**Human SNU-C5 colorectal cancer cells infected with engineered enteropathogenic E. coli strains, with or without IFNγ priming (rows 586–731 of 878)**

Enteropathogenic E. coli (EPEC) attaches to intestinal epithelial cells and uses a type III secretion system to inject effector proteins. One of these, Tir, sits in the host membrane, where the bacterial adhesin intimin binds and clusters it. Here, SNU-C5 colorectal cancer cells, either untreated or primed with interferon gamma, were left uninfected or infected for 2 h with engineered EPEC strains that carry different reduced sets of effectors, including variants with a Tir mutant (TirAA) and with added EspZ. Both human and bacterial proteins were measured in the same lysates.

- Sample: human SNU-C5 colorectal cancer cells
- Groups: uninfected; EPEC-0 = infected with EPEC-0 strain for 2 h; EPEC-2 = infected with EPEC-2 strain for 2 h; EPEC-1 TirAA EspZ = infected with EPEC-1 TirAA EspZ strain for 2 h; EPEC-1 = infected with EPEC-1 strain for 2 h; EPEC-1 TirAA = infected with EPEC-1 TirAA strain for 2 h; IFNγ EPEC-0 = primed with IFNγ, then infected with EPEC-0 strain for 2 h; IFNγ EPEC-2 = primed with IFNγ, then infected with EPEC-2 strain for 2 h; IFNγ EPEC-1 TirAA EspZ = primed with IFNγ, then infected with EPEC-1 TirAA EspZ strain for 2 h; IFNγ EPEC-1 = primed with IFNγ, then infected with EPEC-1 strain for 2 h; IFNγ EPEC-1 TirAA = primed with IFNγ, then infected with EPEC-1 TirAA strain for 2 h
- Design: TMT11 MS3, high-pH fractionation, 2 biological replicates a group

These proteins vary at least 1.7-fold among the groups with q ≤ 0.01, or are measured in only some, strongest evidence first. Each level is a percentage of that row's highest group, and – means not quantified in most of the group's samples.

Gene	Description	Matched species	uninfected	EPEC-0	EPEC-2	EPEC-1 TirAA EspZ	EPEC-1	EPEC-1 TirAA	IFNγ EPEC-0	IFNγ EPEC-2	IFNγ EPEC-1 TirAA EspZ	IFNγ EPEC-1	IFNγ EPEC-1 TirAA
ppiA	Peptidyl-prolyl cis-trans isomerase A	Escherichia coli	–	19	63	77	87	100	18	55	70	68	93
SP110	Sp110 nuclear body protein	Homo sapiens	34	33	36	34	36	31	100	97	94	98	90
lysC	Lysine-sensitive aspartokinase 3	Escherichia coli	–	17	57	80	77	99	16	51	72	73	100
pflA	Pyruvate formate-lyase 1-activating enzyme	Escherichia coli	–	25	74	94	80	100	27	65	83	72	93
ftsY	Signal recognition particle receptor FtsY	Escherichia coli	–	22	72	83	86	100	22	62	81	75	99
VSNL1	Visinin-like protein 1	Homo sapiens	41	41	38	35	38	37	100	94	87	84	80
rluB	Ribosomal large subunit pseudouridine synthase B	Escherichia coli	–	19	55	80	76	100	21	58	78	62	88
ycfH	Uncharacterized metal-dependent hydrolase YcfH	Escherichia coli	–	24	67	86	84	100	25	56	84	71	95
ribA	GTP cyclohydrolase-2	Escherichia coli	–	22	74	83	91	100	25	61	72	76	100
tatB	Sec-independent protein translocase protein TatB	Escherichia coli	–	22	66	78	77	100	27	58	70	72	100
lipA	Lipoyl synthase	Escherichia coli	–	20	68	96	86	100	22	61	91	78	95
nuoB	NADH-quinone oxidoreductase subunit B	Escherichia coli	–	18	63	100	78	90	23	58	93	70	89
etk	Tyrosine-protein kinase etk	Escherichia coli	–	19	71	92	80	100	22	63	84	69	96
manB	Phosphomannomutase	Escherichia coli	–	24	74	88	84	100	27	60	79	76	94
der	GTPase Der	Escherichia coli	–	18	68	91	81	100	20	56	87	79	94
rplX	Large ribosomal subunit protein uL24	Escherichia coli	–	20	70	93	87	100	19	59	86	78	98
PSME2	Proteasome activator complex subunit 2	Homo sapiens	51	48	45	45	44	41	100	95	93	92	90
speG	Spermidine N(1)-acetyltransferase	Escherichia coli	–	13	60	75	78	100	15	54	72	78	92
dcrB	Inner membrane lipoprotein DcrB	Escherichia coli	–	20	62	82	87	100	22	58	78	76	100
mnmA	tRNA-specific 2-thiouridylase MnmA	Escherichia coli	–	17	68	84	83	100	19	57	79	71	100
deoC	Deoxyribose-phosphate aldolase	Escherichia coli	–	18	62	73	79	97	21	56	72	75	100
cspC	Cold shock-like protein CspC	Escherichia coli	–	17	63	73	89	100	20	60	68	69	93
hupB	DNA-binding protein HU-beta	Escherichia coli	–	20	70	81	84	96	20	58	77	73	100
allR	HTH-type transcriptional repressor AllR	Escherichia coli	–	25	65	76	83	92	23	56	71	71	100
kdsB	3-deoxy-manno-octulosonate cytidylyltransferase	Escherichia coli	–	18	68	100	93	86	20	55	83	79	97
trhP	tRNA hydroxylation protein P	Escherichia coli	–	19	70	90	81	99	21	56	82	74	100
yhhX	Uncharacterized oxidoreductase YhhX	Escherichia coli	–	24	61	66	77	91	26	58	65	70	100
nrdB	Ribonucleoside-diphosphate reductase 1 subunit beta	Escherichia coli	–	21	72	87	86	100	22	64	78	73	92
yceH	UPF0502 protein YceH	Escherichia coli	–	25	63	74	82	92	23	56	70	75	100
pheS	Phenylalanine--tRNA ligase alpha subunit	Escherichia coli	–	17	69	87	89	100	19	60	80	77	95
pepA	Cytosol aminopeptidase	Escherichia coli	–	21	70	86	85	100	23	59	80	75	97
sdaB	L-serine dehydratase 2	Escherichia coli	–	21	55	100	62	81	25	48	98	59	68
rbsB	Ribose import binding protein RbsB	Escherichia coli	–	25	73	94	89	100	28	61	88	78	100
accB	Biotin carboxyl carrier protein of acetyl-CoA carboxylase	Escherichia coli	–	18	72	93	90	100	21	60	79	74	97
CD274	Programmed cell death 1 ligand 1	Homo sapiens	34	37	34	33	38	38	94	87	90	100	96
gltA	Citrate synthase	Escherichia coli	–	19	66	90	79	100	19	54	80	66	99
ddlA	D-alanine--D-alanine ligase A	Escherichia coli	–	23	60	78	92	100	24	55	73	80	96
VAMP5	Vesicle-associated membrane protein 5	Homo sapiens	22	23	24	23	29	28	100	97	100	96	99
ycdY	Chaperone protein YcdY	Escherichia coli	–	20	70	78	87	100	22	62	73	70	92
luxS	S-ribosylhomocysteine lyase	Escherichia coli	–	19	73	69	81	98	22	62	64	71	100
pyrD	Dihydroorotate dehydrogenase (quinone)	Escherichia coli	–	19	69	87	79	100	19	58	78	70	97
SERPINB6	Serpin B6	Homo sapiens	100	59	54	27	21	17	61	72	17	18	15
carA	Carbamoyl phosphate synthase small chain	Escherichia coli	–	20	68	94	86	100	24	60	87	73	97
sad	Succinate semialdehyde dehydrogenase [NAD(P)+] Sad	Escherichia coli	–	17	66	66	77	96	18	58	61	71	100
exbB	Biopolymer transport protein ExbB	Escherichia coli	–	21	61	67	79	100	27	59	65	67	86
btuE	Thioredoxin/glutathione peroxidase BtuE	Escherichia coli	–	19	65	68	78	100	22	51	59	70	93
eda	KHG/KDPG aldolase	Escherichia coli	–	23	71	79	82	100	25	61	74	70	99
pepT	Peptidase T	Escherichia coli	–	20	68	64	75	94	23	61	61	67	100
parC	DNA topoisomerase 4 subunit A	Escherichia coli	–	21	68	84	85	100	25	57	77	74	93
TRIM21	E3 ubiquitin-protein ligase TRIM21	Homo sapiens	40	40	37	36	35	35	100	98	93	96	89
sodB	Superoxide dismutase [Fe]	Escherichia coli	–	15	62	100	65	74	17	53	89	58	81
MUC1	Mucin-1	Homo sapiens	43	45	44	34	43	43	93	88	96	95	100
rpoD	RNA polymerase sigma factor RpoD	Escherichia coli	–	19	69	92	83	100	21	58	84	74	96
yafJ	Putative glutamine amidotransferase YafJ	Escherichia coli	–	25	69	77	83	100	23	54	71	75	100
queE	7-carboxy-7-deazaguanine synthase	Escherichia coli	–	26	72	99	84	100	26	62	97	72	96
ssb	Single-stranded DNA-binding protein	Escherichia coli	–	20	64	81	84	100	21	59	75	74	99
sohB	Probable protease SohB	Escherichia coli	–	26	70	73	86	100	29	61	69	83	97
pdxB	Erythronate-4-phosphate dehydrogenase	Escherichia coli	–	20	74	79	83	100	22	58	73	76	98
folE	GTP cyclohydrolase 1	Escherichia coli	–	19	69	77	87	96	22	59	71	72	100
fdhE	Protein FdhE	Escherichia coli	–	24	55	75	72	97	32	54	65	71	100
nadC	Nicotinate-nucleotide pyrophosphorylase [carboxylating]	Escherichia coli	–	25	71	77	86	100	30	50	66	64	84
argS	Arginine--tRNA ligase	Escherichia coli	–	22	69	87	82	100	23	59	76	74	96
nfuA	Fe/S biogenesis protein NfuA	Escherichia coli	–	20	64	69	79	100	21	61	66	69	93
elbB	Glyoxalase ElbB	Escherichia coli	–	18	65	67	82	94	19	57	69	73	100
aspS	Aspartate--tRNA ligase	Escherichia coli	–	20	66	79	83	100	22	57	74	73	97
minE	Cell division topological specificity factor	Escherichia coli	–	17	64	69	87	100	21	56	65	74	99
HPCAL4	Hippocalcin-like protein 4	Homo sapiens	42	41	34	35	37	32	100	90	88	90	87
yrdA	Protein YrdA	Escherichia coli	–	21	64	74	76	95	24	60	70	72	100
mnmG	tRNA uridine 5-carboxymethylaminomethyl modification enzyme MnmG	Escherichia coli	–	18	67	88	84	100	21	54	76	74	96
fcl	GDP-L-fucose synthase	Escherichia coli	–	19	67	78	86	100	21	57	73	75	98
sdhB	Succinate dehydrogenase iron-sulfur subunit	Escherichia coli	–	13	55	100	63	65	16	46	93	56	65
uxaC	Uronate isomerase	Escherichia coli	–	16	70	100	71	88	20	54	93	61	83
pth	Peptidyl-tRNA hydrolase	Escherichia coli	–	25	66	82	85	98	31	65	78	78	100
phoP	Transcriptional regulatory protein PhoP	Escherichia coli	–	22	56	65	86	99	22	50	66	71	100
pgl	6-phosphogluconolactonase	Escherichia coli	–	24	64	72	88	100	27	63	70	69	87
lolD	Lipoprotein-releasing system ATP-binding protein LolD	Escherichia coli	–	16	75	79	74	90	28	61	69	77	100
nrdA	Ribonucleoside-diphosphate reductase 1 subunit alpha	Escherichia coli	–	20	74	86	84	100	21	62	79	70	91
yiaF	Uncharacterized protein YiaF	Escherichia coli	–	20	64	74	79	96	22	56	69	72	100
ACSL5	Long-chain-fatty-acid--CoA ligase 5	Homo sapiens	47	46	46	45	48	49	100	96	94	96	98
murG	UDP-N-acetylglucosamine--N-acetylmuramyl-(pentapeptide) pyrophosphoryl-undecaprenol N-acetylglucosamine transferase	Escherichia coli	–	26	71	81	83	91	25	54	79	76	100
coaA	Pantothenate kinase	Escherichia coli	–	12	60	71	90	100	25	74	79	61	83
HELZ2	3'-5' exoribonuclease HELZ2	Homo sapiens	43	42	42	42	41	42	100	99	97	99	98
RNF213	E3 ubiquitin-protein ligase RNF213	Homo sapiens	45	46	43	43	43	44	100	96	92	95	89
rhlB	ATP-dependent RNA helicase RhlB	Escherichia coli	–	21	69	87	80	100	24	57	78	69	94
BHLHE40	Class E basic helix-loop-helix protein 40	Homo sapiens	23	76	80	98	87	70	80	81	100	86	75
gyrA	DNA gyrase subunit A	Escherichia coli	–	19	68	81	84	100	20	57	76	76	97
entF	Enterobactin synthase component F	Escherichia coli	–	20	67	72	81	100	24	57	67	73	99
eco	Ecotin	Escherichia coli	–	21	67	82	86	100	24	60	82	79	99
aroK	Shikimate kinase 1	Escherichia coli	–	19	66	90	85	100	21	58	82	76	98
fabB	3-oxoacyl-[acyl-carrier-protein] synthase 1	Escherichia coli	–	20	74	97	89	100	22	64	88	76	94
cysJ	Sulfite reductase [NADPH] flavoprotein alpha-component	Escherichia coli	–	28	54	97	100	91	32	58	99	92	86
cysP	Thiosulfate-binding protein	Escherichia coli	–	18	52	93	94	96	18	48	88	80	100
SDC1	Syndecan-1	Homo sapiens	100	92	85	78	80	70	56	50	49	45	44
ompT	Protease 7	Escherichia coli	–	17	51	43	81	91	19	49	45	73	100
suhB	Nus factor SuhB	Escherichia coli	–	22	68	91	79	100	23	55	79	70	92
ERAP1	Endoplasmic reticulum aminopeptidase 1	Homo sapiens	43	45	40	41	46	46	84	80	87	90	100
metH	Methionine synthase	Escherichia coli	–	22	67	91	93	100	28	59	82	77	92
entA	2,3-dihydro-2,3-dihydroxybenzoate dehydrogenase	Escherichia coli	–	16	66	71	77	100	18	52	66	70	99
hdhA	7alpha-hydroxysteroid dehydrogenase	Escherichia coli	–	23	76	83	77	100	21	58	89	82	100
nuoG	NADH-quinone oxidoreductase subunit G	Escherichia coli	–	18	61	100	77	86	20	58	89	68	84
trmJ	tRNA (cytidine/uridine-2'-O-)-methyltransferase TrmJ	Escherichia coli	–	20	67	88	83	98	20	57	83	70	100
rpmF	Large ribosomal subunit protein bL32	Escherichia coli	–	18	51	62	79	100	20	52	63	50	69
fdoG	Formate dehydrogenase-O major subunit	Escherichia coli	–	20	61	100	85	81	22	57	93	71	84
gph	Phosphoglycolate phosphatase	Escherichia coli	–	19	67	76	84	100	20	57	81	73	96
engB	Probable GTP-binding protein EngB	Escherichia coli	–	29	73	85	91	100	38	64	79	71	92
yfeX	Dye-decolorizing peroxidase YfeX	Escherichia coli	–	18	68	70	78	100	21	60	71	70	95
roxA	Ribosomal protein uL16 3-hydroxylase	Escherichia coli	–	23	62	75	90	100	25	58	75	77	95
recA	Protein RecA	Escherichia coli	–	19	68	84	77	94	20	57	73	70	100
ycaR	UPF0434 protein YcaR	Escherichia coli	–	18	66	83	82	92	18	59	76	76	100
uvrA	UvrABC system protein A	Escherichia coli	–	25	70	98	82	98	25	65	79	79	100
rhlE	ATP-dependent RNA helicase RhlE	Escherichia coli	–	22	66	76	83	100	26	54	74	70	91
ispF	2-C-methyl-D-erythritol 2,4-cyclodiphosphate synthase	Escherichia coli	–	21	66	78	86	100	23	53	77	70	88
rlpA	Endolytic peptidoglycan transglycosylase RlpA	Escherichia coli	–	24	59	68	82	100	29	55	66	74	93
RIGI	Antiviral innate immune response receptor RIG-I	Homo sapiens	46	43	44	43	41	41	98	99	97	100	94
acrB	Multidrug efflux pump subunit AcrB	Escherichia coli	–	21	70	93	84	100	24	62	90	79	96
proV	Glycine betaine/proline betaine transport system ATP-binding protein ProV	Escherichia coli	–	27	66	78	74	100	28	61	64	76	97
acrA	Multidrug efflux pump subunit AcrA	Escherichia coli	–	21	72	95	86	100	24	61	88	75	99
bglA	6-phospho-beta-glucosidase BglA	Escherichia coli	–	20	68	65	83	100	22	60	61	70	92
cbpA	Curved DNA-binding protein	Escherichia coli	–	18	58	64	76	100	20	52	66	65	99
ilvI	Acetolactate synthase isozyme 3 large subunit	Escherichia coli	–	18	50	47	74	89	14	44	43	67	100
yheS	Probable ATP-binding protein YheS	Escherichia coli	–	33	69	83	86	93	41	69	89	85	100
ybiB	Uncharacterized protein YbiB	Escherichia coli	–	24	67	82	88	100	33	69	74	74	93
gor	Glutathione reductase	Escherichia coli	–	22	74	75	80	96	22	56	71	75	100
PSMB8	Proteasome subunit beta type-8	Homo sapiens	32	38	32	31	37	37	100	95	85	79	70
moeA	Molybdopterin molybdenumtransferase	Escherichia coli	–	21	69	70	83	100	25	60	67	69	98
TRIM15	E3 ubiquitin-protein ligase TRIM15	Homo sapiens	34	32	34	31	39	37	92	100	87	84	85
gltD	Glutamate synthase [NADPH] small chain	Escherichia coli	–	29	59	85	90	100	32	50	67	71	95
lptE	LPS-assembly lipoprotein LptE	Escherichia coli	–	18	71	74	85	100	22	56	72	75	99
yaeH	UPF0325 protein YaeH	Escherichia coli	–	18	62	60	83	100	19	58	60	61	87
zapD	Cell division protein ZapD	Escherichia coli	–	25	73	78	94	94	29	55	73	74	100
creA	Protein CreA	Escherichia coli	–	19	71	82	82	100	17	58	67	73	87
lpxL	Lipid A biosynthesis lauroyltransferase	Escherichia coli	–	27	70	93	82	87	27	62	100	65	97
dnaN	Beta sliding clamp	Escherichia coli	–	21	66	85	84	100	23	59	81	72	97
iadA	Isoaspartyl dipeptidase	Escherichia coli	–	23	62	73	78	100	24	49	75	70	96
ompR	DNA-binding dual transcriptional regulator OmpR	Escherichia coli	–	27	70	80	86	97	33	66	77	82	100
ISG15	Ubiquitin-like protein ISG15	Homo sapiens	43	46	44	41	43	39	100	91	82	83	76
gcvT	Aminomethyltransferase	Escherichia coli	–	20	69	92	95	100	23	64	90	81	95
lamB	Maltoporin	Escherichia coli	–	17	52	54	79	80	18	38	53	59	100
yajC	Sec translocon accessory complex subunit YajC	Escherichia coli	–	18	66	83	83	100	19	58	76	71	100
ftsP	Cell division protein FtsP	Escherichia coli	–	17	64	74	80	100	27	54	75	66	93
ihfB	Integration host factor subunit beta	Escherichia coli	–	19	66	79	79	100	20	58	76	71	97
rnc	Ribonuclease 3	Escherichia coli	–	28	70	86	81	100	30	60	80	78	99
cysN	Sulfate adenylyltransferase subunit 1	Escherichia coli	–	23	55	90	100	91	20	44	88	79	92
STAT2	Signal transducer and activator of transcription 2	Homo sapiens	52	56	51	50	46	47	99	100	94	89	92
ybjX	Uncharacterized protein YbjX	Escherichia coli	–	27	60	71	79	100	25	51	66	70	91
frdB	Fumarate reductase iron-sulfur subunit	Escherichia coli	–	21	73	96	90	88	22	60	93	79	100